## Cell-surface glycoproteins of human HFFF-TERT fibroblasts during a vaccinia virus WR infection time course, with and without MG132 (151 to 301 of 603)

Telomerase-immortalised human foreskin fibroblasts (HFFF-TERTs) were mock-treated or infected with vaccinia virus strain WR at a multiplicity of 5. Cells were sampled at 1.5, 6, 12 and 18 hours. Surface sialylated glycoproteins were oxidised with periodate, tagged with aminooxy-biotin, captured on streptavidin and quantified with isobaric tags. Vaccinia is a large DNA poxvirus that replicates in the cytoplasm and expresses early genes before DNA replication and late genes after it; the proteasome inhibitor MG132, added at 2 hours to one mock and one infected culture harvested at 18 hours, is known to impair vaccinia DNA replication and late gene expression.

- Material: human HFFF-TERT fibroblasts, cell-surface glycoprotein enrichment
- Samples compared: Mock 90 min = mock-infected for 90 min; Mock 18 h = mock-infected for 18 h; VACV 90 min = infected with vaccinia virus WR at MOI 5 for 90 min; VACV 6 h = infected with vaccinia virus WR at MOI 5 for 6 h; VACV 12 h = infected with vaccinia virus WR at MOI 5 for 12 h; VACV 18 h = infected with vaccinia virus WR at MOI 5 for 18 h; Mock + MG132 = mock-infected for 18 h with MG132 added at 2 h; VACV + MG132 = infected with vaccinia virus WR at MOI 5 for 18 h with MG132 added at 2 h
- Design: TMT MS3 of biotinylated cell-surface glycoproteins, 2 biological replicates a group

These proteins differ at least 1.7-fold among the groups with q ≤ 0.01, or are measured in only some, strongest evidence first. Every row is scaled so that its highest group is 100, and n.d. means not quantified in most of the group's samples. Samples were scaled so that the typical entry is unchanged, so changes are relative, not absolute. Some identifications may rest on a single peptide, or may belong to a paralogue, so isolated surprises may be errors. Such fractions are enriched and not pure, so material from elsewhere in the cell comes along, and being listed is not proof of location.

| Gene | Protein name | Matched species | Mock 90 min | Mock 18 h | VACV 90 min | VACV 6 h | VACV 12 h | VACV 18 h | Mock + MG132 | VACV + MG132 |
| --- | --- | --- | --- | --- | --- | --- | --- | --- | --- | --- |
| PCDHGA4 | Protocadherin gamma-A4 | Homo sapiens | 100 | 99 | 88 | 60 | 41 | 31 | 28 | 27 |
| DLGAP4 | Disks large-associated protein 4 | Homo sapiens | 39 | 37 | 36 | 33 | 25 | 22 | 100 | 59 |
| IL10RB | Interleukin-10 receptor subunit beta | Homo sapiens | 56 | 63 | 61 | 61 | 41 | 29 | 100 | 71 |
| FAM133A | Protein FAM133A | Homo sapiens | 24 | 30 | 22 | 42 | 42 | 42 | 45 | 100 |
| TMED9 | Transmembrane emp24 domain-containing protein 9 | Homo sapiens | 21 | 28 | 19 | 35 | 56 | 53 | 41 | 100 |
| TXNDC5 | Thioredoxin domain-containing protein 5 | Homo sapiens | 29 | 27 | 21 | 50 | 63 | 69 | 37 | 100 |
| SEMA5A | Semaphorin-5A | Homo sapiens | 100 | 97 | 100 | 90 | 80 | 50 | 23 | 42 |
| ERGIC2 | Endoplasmic reticulum-Golgi intermediate compartment protein 2 | Homo sapiens | 15 | 25 | 16 | 34 | 51 | 53 | 34 | 100 |
| NHERF1 | Na(+)/H(+) exchange regulatory cofactor NHE-RF1 | Homo sapiens | 67 | 58 | 61 | 46 | 32 | 23 | 100 | 39 |
| RAC1 | Ras-related C3 botulinum toxin substrate 1 | Homo sapiens | 59 | 63 | 60 | 43 | 34 | 27 | 100 | 45 |
| TMEM184B | Transmembrane protein 184B | Homo sapiens | 32 | 35 | 31 | 35 | 62 | 100 | 63 | 78 |
| SCAMP3 | Secretory carrier-associated membrane protein 3 | Homo sapiens | 35 | 36 | 38 | 31 | 34 | 36 | 100 | 55 |
| EPHA4 | Ephrin type-A receptor 4 | Homo sapiens | 55 | 59 | 55 | 48 | 25 | 21 | 100 | 49 |
| LAYN | Layilin | Homo sapiens | 90 | 100 | 96 | 85 | 70 | 58 | 29 | 38 |
| MMP2 | 72 kDa type IV collagenase | Homo sapiens | 23 | 30 | 27 | 26 | 40 | 36 | 100 | 55 |
| GOLM2 | Protein GOLM2 | Homo sapiens | 23 | 24 | 31 | 25 | 37 | 41 | 51 | 100 |
| OPG201 | Interleukin-1-binding protein | Vaccinia virus | n.d. | n.d. | 16 | 13 | 82 | 100 | n.d. | 23 |
| QSOX2 | Sulfhydryl oxidase 2 | Homo sapiens | 23 | 28 | 25 | 28 | 67 | 100 | 35 | 80 |
| LUC7L3 | Luc7-like protein 3 | Homo sapiens | 31 | 35 | 26 | 54 | 77 | 59 | 30 | 100 |
| TMEM9B | Transmembrane protein 9B | Homo sapiens | 28 | 28 | 28 | 28 | 56 | 78 | 100 | 79 |
| RGMB | Repulsive guidance molecule B | Homo sapiens | 68 | 80 | 100 | 62 | 48 | 30 | 38 | 26 |
| SLC12A9 | Solute carrier family 12 member 9 | Homo sapiens | 28 | 27 | 29 | 26 | 57 | 100 | 31 | 41 |
| TM9SF3 | Transmembrane 9 superfamily member 3 | Homo sapiens | 25 | 28 | 32 | 42 | 54 | 50 | 48 | 100 |
| ERO1A | ERO1-like protein alpha | Homo sapiens | 25 | 26 | 19 | 46 | 58 | 67 | 28 | 100 |
| NAGPA | N-acetylglucosamine-1-phosphodiester alpha-N-acetylglucosaminidase | Homo sapiens | 27 | 31 | 29 | 32 | 53 | 100 | 47 | 63 |
| LNPEP | Leucyl-cystinyl aminopeptidase | Homo sapiens | 29 | 32 | 33 | 28 | 58 | 100 | 36 | 50 |
| OPG154 | Protein OPG154 | Vaccinia virus | n.d. | n.d. | 14 | 17 | 57 | 100 | n.d. | 27 |
| GNS | N-acetylglucosamine-6-sulfatase | Homo sapiens | 26 | 30 | 28 | 44 | 66 | 81 | 40 | 100 |
| P4HA2 | Prolyl 4-hydroxylase subunit alpha-2 | Homo sapiens | 28 | 29 | 23 | 47 | 60 | 47 | 34 | 100 |
| ERBB2 | Receptor tyrosine-protein kinase erbB-2 | Homo sapiens | 95 | 100 | 92 | 71 | 61 | 45 | 62 | 27 |
| EREG | Proepiregulin | Homo sapiens | 34 | 30 | 29 | 89 | 100 | 76 | 26 | 97 |
| TMX3 | Protein disulfide-isomerase TMX3 | Homo sapiens | 35 | 35 | 32 | 52 | 62 | 59 | 46 | 100 |
| CANT1 | Soluble calcium-activated nucleotidase 1 | Homo sapiens | 20 | 26 | 26 | 26 | 40 | 50 | 52 | 100 |
| OPG035 | Protein OPG035 | Vaccinia virus | n.d. | n.d. | 15 | 31 | 58 | 100 | n.d. | 44 |
| LRP10 | Low-density lipoprotein receptor-related protein 10 | Homo sapiens | 33 | 34 | 34 | 36 | 100 | 97 | 49 | 59 |
| LYSMD3 | LysM and putative peptidoglycan-binding domain-containing protein 3 | Homo sapiens | 32 | 34 | 36 | 35 | 54 | 97 | 64 | 100 |
| SNTB1 | Beta-1-syntrophin | Homo sapiens | 76 | 90 | 95 | 38 | 32 | 28 | 100 | 37 |
| GJA1 | Gap junction alpha-1 protein | Homo sapiens | 29 | 28 | 30 | 36 | 29 | 26 | 100 | 78 |
| TSPAN5 | Tetraspanin-5 | Homo sapiens | 67 | 71 | 67 | 61 | 43 | 30 | 100 | 51 |
| STT3B | Dolichyl-diphosphooligosaccharide--protein glycosyltransferase subunit STT3B | Homo sapiens | 27 | 31 | 30 | 39 | 67 | 53 | 33 | 100 |
| LRIG3 | Leucine-rich repeats and immunoglobulin-like domains protein 3 | Homo sapiens | 94 | 83 | 100 | 70 | 81 | 77 | 27 | 46 |
| SORT1 | Sortilin | Homo sapiens | 24 | 26 | 26 | 26 | 46 | 100 | 28 | 55 |
| FLT1 | Vascular endothelial growth factor receptor 1 | Homo sapiens | 91 | 93 | 100 | 68 | 33 | 28 | 40 | 26 |
| HSPA5 | Endoplasmic reticulum chaperone BiP | Homo sapiens | 32 | 38 | 30 | 53 | 100 | 77 | 53 | 62 |
| NUCB1 | Nucleobindin-1 | Homo sapiens | 32 | 40 | 28 | 47 | 64 | 55 | 49 | 100 |
| RAP1A | Ras-related protein Rap-1A | Homo sapiens | 70 | 64 | 65 | 39 | 41 | 25 | 100 | 34 |
| OPG039 | Interferon antagonist OPG040 | Vaccinia virus | n.d. | n.d. | 13 | 82 | 60 | 60 | n.d. | 100 |
| LRP12 | Low-density lipoprotein receptor-related protein 12 | Homo sapiens | 36 | 32 | 35 | 45 | 78 | 100 | 36 | 62 |
| TCTN3 | Tectonic-3 | Homo sapiens | 30 | 35 | 37 | 29 | 43 | 40 | 70 | 100 |
| KIAA0319L | Dyslexia-associated protein KIAA0319-like protein | Homo sapiens | 33 | 33 | 31 | 34 | 60 | 100 | 54 | 71 |
| KRT8 | Keratin, type II cytoskeletal 8 | Homo sapiens | 24 | 27 | 31 | 36 | 58 | 100 | 50 | 54 |
| FBLN5 | Fibulin-5 | Homo sapiens | 75 | 100 | 76 | 50 | 34 | 29 | 45 | 29 |
| TMEM245 | Transmembrane protein 245 | Homo sapiens | 18 | 25 | 24 | 35 | 59 | 53 | 29 | 100 |
| LAMB2 | Laminin subunit beta-2 | Homo sapiens | 14 | 22 | 20 | 28 | 33 | 22 | 28 | 100 |
| FH | Fumarate hydratase, mitochondrial | Homo sapiens | 23 | 22 | 23 | 100 | 27 | 33 | 28 | 35 |
| TGFBR2 | TGF-beta receptor type-2 | Homo sapiens | 98 | 100 | 100 | 83 | 55 | 40 | 36 | 46 |
| PCDHGB1 | Protocadherin gamma-B1 | Homo sapiens | 99 | 100 | 95 | 81 | 58 | 41 | 48 | 36 |
| CNTNAP1 | Contactin-associated protein 1 | Homo sapiens | 22 | 30 | 23 | 33 | 68 | 45 | 32 | 100 |
| CD248 | Endosialin | Homo sapiens | 93 | 94 | 100 | 80 | 64 | 37 | 54 | 37 |
| ZFYVE26 | Zinc finger FYVE domain-containing protein 26 | Homo sapiens | 86 | 100 | 96 | 73 | 62 | 44 | 51 | 27 |
| RAB23 | Ras-related protein Rab-23 | Homo sapiens | 59 | 57 | 54 | 41 | 33 | 26 | 100 | 42 |
| TDRD6 | Tudor domain-containing protein 6 | Homo sapiens | 81 | 92 | 100 | 42 | 34 | 20 | 80 | 20 |
| CD68 | Macrosialin | Homo sapiens | 29 | 35 | 34 | 33 | 57 | 100 | 52 | 83 |
| LRPAP1 | Alpha-2-macroglobulin receptor-associated protein | Homo sapiens | 35 | 37 | 37 | 50 | 76 | 73 | 40 | 100 |
| RAC2 | Ras-related C3 botulinum toxin substrate 2 | Homo sapiens | 72 | 71 | 75 | 52 | 35 | 31 | 100 | 40 |
| GLMP | Glycosylated lysosomal membrane protein | Homo sapiens | 31 | 34 | 32 | 48 | 61 | 76 | 46 | 100 |
| SERPINE2 | Glia-derived nexin | Homo sapiens | 70 | 100 | 73 | 45 | 30 | 28 | 45 | 28 |
| P3H1 | Prolyl 3-hydroxylase 1 | Homo sapiens | 25 | 35 | 26 | 41 | 70 | 54 | 30 | 100 |
| RTN3 | Reticulon-3 | Homo sapiens | 31 | 35 | 31 | 45 | 60 | 62 | 44 | 100 |
| SLC20A1 | Sodium-dependent phosphate transporter 1 | Homo sapiens | 39 | 38 | 37 | 42 | 36 | 30 | 100 | 55 |
| VDAC3 | Non-selective voltage-gated ion channel VDAC3 | Homo sapiens | 27 | 33 | 30 | 39 | 64 | 61 | 39 | 100 |
| OPG038 | Early protein OPG038 | Vaccinia virus | n.d. | n.d. | 21 | 31 | 42 | 33 | n.d. | 100 |
| BMPR1A | Bone morphogenetic protein receptor type-1A | Homo sapiens | 100 | 98 | 94 | 86 | 54 | 48 | 83 | 32 |
| NHERF2 | Na(+)/H(+) exchange regulatory cofactor NHE-RF2 | Homo sapiens | 65 | 59 | 63 | 48 | 39 | 29 | 100 | 40 |
| HM13 | Signal peptide peptidase | Homo sapiens | 26 | 30 | 26 | 38 | 63 | 48 | 36 | 100 |
| NRG1 | Pro-neuregulin-1, membrane-bound isoform | Homo sapiens | 92 | 100 | 96 | 54 | 59 | 53 | 29 | 36 |
| KCT2 | Keratinocyte-associated transmembrane protein 2 | Homo sapiens | 22 | 25 | 24 | 33 | 64 | 100 | 44 | 71 |
| MXRA7 | Matrix-remodeling-associated protein 7 | Homo sapiens | 27 | 33 | 29 | 37 | 58 | 58 | 46 | 100 |
| ERAP2 | Endoplasmic reticulum aminopeptidase 2 | Homo sapiens | 20 | 28 | 25 | 36 | 72 | 52 | 28 | 100 |
| CNPY3 | Protein canopy homolog 3 | Homo sapiens | 38 | 28 | 19 | 53 | 59 | 72 | 33 | 100 |
| DDOST | Dolichyl-diphosphooligosaccharide--protein glycosyltransferase 48 kDa subunit | Homo sapiens | 26 | 32 | 29 | 42 | 70 | 58 | 34 | 100 |
| SSRP1 | FACT complex subunit SSRP1 | Homo sapiens | 30 | 37 | 29 | 52 | 60 | 75 | 30 | 100 |
| APOE | Apolipoprotein E | Homo sapiens | 41 | 31 | 46 | 35 | 53 | 100 | 38 | 51 |
| FMC1 | Protein FMC1 homolog | Homo sapiens | 39 | 43 | 33 | 88 | 100 | 69 | 38 | 92 |
| EFNB2 | Ephrin-B2 | Homo sapiens | 89 | 99 | 100 | 74 | 51 | 41 | 80 | 36 |
| NPDC1 | Neural proliferation differentiation and control protein 1 | Homo sapiens | 37 | 39 | 41 | 40 | 41 | 30 | 100 | 90 |
| DDX55 | ATP-dependent RNA helicase DDX55 | Homo sapiens | 20 | 71 | 100 | 44 | 51 | 70 | 44 | 59 |
| TMEM248 | Transmembrane protein 248 | Homo sapiens | 38 | 41 | 41 | 47 | 38 | 34 | 100 | 98 |
| TGFBR3 | Transforming growth factor beta receptor type 3 | Homo sapiens | 76 | 70 | 83 | 87 | 100 | 63 | 31 | 45 |
| LMAN1 | Protein ERGIC-53 | Homo sapiens | 23 | 29 | 25 | 37 | 63 | 40 | 28 | 100 |
| GALNT2 | Polypeptide N-acetylgalactosaminyltransferase 2 | Homo sapiens | 32 | 39 | 35 | 44 | 56 | 46 | 43 | 100 |
| CLSTN1 | Calsyntenin-1 | Homo sapiens | 100 | 88 | 82 | 67 | 38 | 32 | 50 | 36 |
| SH3BP4 | SH3 domain-binding protein 4 | Homo sapiens | 93 | 93 | 88 | 69 | 45 | 35 | 100 | 40 |
| SDC1 | Syndecan-1 | Homo sapiens | 78 | 73 | 98 | 90 | 100 | 76 | 32 | 59 |
| LYPD3 | Ly6/PLAUR domain-containing protein 3 | Homo sapiens | 33 | 42 | 62 | 35 | 41 | 31 | 90 | 100 |
| ACKR3 | Atypical chemokine receptor 3 | Homo sapiens | 31 | 34 | 33 | 40 | 50 | 53 | 54 | 100 |
| OPG136 | Major core protein OPG136 precursor | Vaccinia virus | n.d. | n.d. | 36 | 37 | 89 | 100 | n.d. | 41 |
| PPIB | Peptidyl-prolyl cis-trans isomerase B | Homo sapiens | 28 | 40 | 34 | 49 | 68 | 76 | 40 | 100 |
| SCP2 | Sterol carrier protein 2 | Homo sapiens | 35 | 41 | 25 | 68 | 76 | 74 | 33 | 100 |
| SEC61B | Protein transport protein Sec61 subunit beta | Homo sapiens | 35 | 42 | 41 | 46 | 55 | 67 | 47 | 100 |
| FAM171A1 | Protein FAM171A1 | Homo sapiens | 98 | 97 | 100 | 79 | 69 | 58 | 59 | 36 |
| TMX4 | Thioredoxin-related transmembrane protein 4 | Homo sapiens | 32 | 29 | 28 | 44 | 76 | 100 | 33 | 80 |
| FAM171B | Protein FAM171B | Homo sapiens | 95 | 100 | 99 | 81 | 65 | 54 | 58 | 31 |
| BCAP29 | B-cell receptor-associated protein 29 | Homo sapiens | 28 | 34 | 37 | 53 | 57 | 61 | 42 | 100 |
| CLCN3 | H(+)/Cl(-) exchange transporter 3 | Homo sapiens | 39 | 40 | 39 | 35 | 67 | 100 | 50 | 50 |
| CSF1 | Macrophage colony-stimulating factor 1 | Homo sapiens | 100 | 95 | 92 | 69 | 44 | 34 | 39 | 34 |
| GNAI2 | Guanine nucleotide-binding protein G(i) subunit alpha-2 | Homo sapiens | 61 | 67 | 69 | 49 | 42 | 35 | 100 | 46 |
| LRP5 | Low-density lipoprotein receptor-related protein 5 | Homo sapiens | 99 | 98 | 100 | 81 | 93 | 68 | 42 | 45 |
| LRP8 | Low-density lipoprotein receptor-related protein 8 | Homo sapiens | 77 | 78 | 71 | 66 | 100 | 77 | 35 | 45 |
| GPNMB | Transmembrane glycoprotein NMB | Homo sapiens | 97 | 88 | 100 | 80 | 63 | 37 | 49 | 53 |
| ACACB | Acetyl-CoA carboxylase 2 | Homo sapiens | 69 | 64 | 71 | 62 | 100 | 67 | 27 | 45 |
| SREK1 | Splicing regulatory glutamine/lysine-rich protein 1 | Homo sapiens | 41 | 45 | 36 | 61 | 75 | 72 | 46 | 100 |
| UBC | Polyubiquitin-C | Homo sapiens | 63 | 72 | 79 | 100 | 85 | 84 | 53 | 37 |
| RAB34 | Ras-related protein Rab-34 | Homo sapiens | 78 | 85 | 85 | 66 | 50 | 35 | 100 | 45 |
| GOLM1 | Golgi membrane protein 1 | Homo sapiens | 37 | 41 | 38 | 49 | 52 | 70 | 65 | 100 |
| LRP1B | Low-density lipoprotein receptor-related protein 1B | Homo sapiens | 53 | 44 | 47 | 55 | 84 | 100 | 30 | 62 |
| ACP2 | Lysosomal acid phosphatase | Homo sapiens | 37 | 38 | 39 | 40 | 62 | 73 | 50 | 100 |
| GNAS | Guanine nucleotide-binding protein G(s) subunit alpha isoforms XLas | Homo sapiens | 58 | 64 | 70 | 52 | 42 | 35 | 100 | 48 |
| MARCKSL1 | MARCKS-related protein | Homo sapiens | 51 | 48 | 47 | 46 | 40 | 28 | 100 | 43 |
| STT3A | Dolichyl-diphosphooligosaccharide--protein glycosyltransferase subunit STT3A | Homo sapiens | 40 | 38 | 46 | 54 | 69 | 57 | 49 | 100 |
| EFNB1 | Ephrin-B1 | Homo sapiens | 90 | 100 | 95 | 71 | 57 | 44 | 88 | 39 |
| MGAT5 | Alpha-1,6-mannosylglycoprotein 6-beta-N-acetylglucosaminyltransferase A | Homo sapiens | 33 | 35 | 37 | 36 | 50 | 49 | 58 | 100 |
| VIM | Vimentin | Homo sapiens | 38 | 40 | 40 | 44 | 77 | 100 | 59 | 55 |
| TFRC | Transferrin receptor protein 1 | Homo sapiens | 48 | 47 | 46 | 39 | 90 | 100 | 58 | 58 |
| SERINC3 | Serine incorporator 3 | Homo sapiens | 58 | 65 | 66 | 50 | 45 | 39 | 100 | 81 |
| GGT7 | Glutathione hydrolase 7 | Homo sapiens | 36 | 39 | 40 | 37 | 52 | 54 | 100 | 88 |
| ERP29 | Endoplasmic reticulum resident protein 29 | Homo sapiens | 29 | 34 | 31 | 43 | 59 | 71 | 38 | 100 |
| SLC9A7 | Sodium/hydrogen exchanger 7 | Homo sapiens | 44 | 45 | 46 | 40 | 86 | 100 | 39 | 53 |
| VDAC2 | Non-selective voltage-gated ion channel VDAC2 | Homo sapiens | 29 | 33 | 33 | 37 | 57 | 61 | 39 | 100 |
| BCAP31 | B-cell receptor-associated protein 31 | Homo sapiens | 39 | 46 | 41 | 58 | 72 | 78 | 39 | 100 |
| OPG066 | DNA-directed RNA polymerase 30 kDa polypeptide | Vaccinia virus | n.d. | n.d. | 25 | 46 | 51 | 44 | n.d. | 100 |
| NEO1 | Neogenin | Homo sapiens | 88 | 97 | 100 | 73 | 69 | 56 | 33 | 48 |
| B4GAT1 | Beta-1,4-glucuronyltransferase 1 | Homo sapiens | 26 | 25 | 31 | 36 | 39 | 57 | 39 | 100 |
| TPST2 | Protein-tyrosine sulfotransferase 2 | Homo sapiens | 28 | 31 | 29 | 32 | 50 | 42 | 43 | 100 |
| LARP1B | La-related protein 1B | Homo sapiens | 38 | 100 | 88 | 94 | 71 | 67 | 61 | 75 |
| ROR2 | Tyrosine-protein kinase transmembrane receptor ROR2 | Homo sapiens | 100 | 92 | 96 | 83 | 70 | 54 | 49 | 31 |
| GALNT6 | Polypeptide N-acetylgalactosaminyltransferase 6 | Homo sapiens | 28 | 32 | 28 | 45 | 54 | 51 | 50 | 100 |
| MXRA8 | Matrix remodeling-associated protein 8 | Homo sapiens | 87 | 100 | 95 | 83 | 61 | 39 | 51 | 52 |
| TIMP3 | Metalloproteinase inhibitor 3 | Homo sapiens | 40 | 41 | 43 | 44 | 72 | 100 | 67 | 84 |
| SLC22A17 | Solute carrier family 22 member 17 | Homo sapiens | 44 | 39 | 46 | 47 | 45 | 48 | 100 | 79 |
| ADAM17 | Disintegrin and metalloproteinase domain-containing protein 17 | Homo sapiens | 92 | 100 | 95 | 72 | 53 | 39 | 90 | 40 |
| MYH14 | Myosin-14 | Homo sapiens | 34 | 34 | 44 | 53 | 80 | 100 | 35 | 73 |
| EXOC3L4 | Exocyst complex component 3-like protein 4 | Homo sapiens | 28 | 51 | 32 | 63 | 82 | 84 | 42 | 100 |
| GNAI1 | Guanine nucleotide-binding protein G(i) subunit alpha-1 | Homo sapiens | 52 | 50 | 54 | 44 | 40 | 35 | 100 | 51 |
| SLC38A10 | Solute carrier family 38 member 10 | Homo sapiens | 28 | 29 | 24 | 41 | 65 | 59 | 35 | 100 |
| ANTXR2 | Anthrax toxin receptor 2 | Homo sapiens | 58 | 68 | 61 | 54 | 44 | 39 | 100 | 60 |
| NID2 | Nidogen-2 | Homo sapiens | 62 | 81 | 100 | 52 | 51 | 34 | 42 | 37 |
| BOC | Brother of CDO | Homo sapiens | 100 | 88 | 87 | 71 | 59 | 42 | 38 | 44 |
| ARL3 | ADP-ribosylation factor-like protein 3 | Homo sapiens | 52 | 51 | 49 | 49 | 33 | 35 | 100 | 40 |
| ABCA2 | ATP-binding cassette sub-family A member 2 | Homo sapiens | 38 | 37 | 38 | 41 | 46 | 54 | 100 | 56 |
| PCDH18 | Protocadherin-18 | Homo sapiens | 100 | 90 | 98 | 76 | 71 | 64 | 54 | 41 |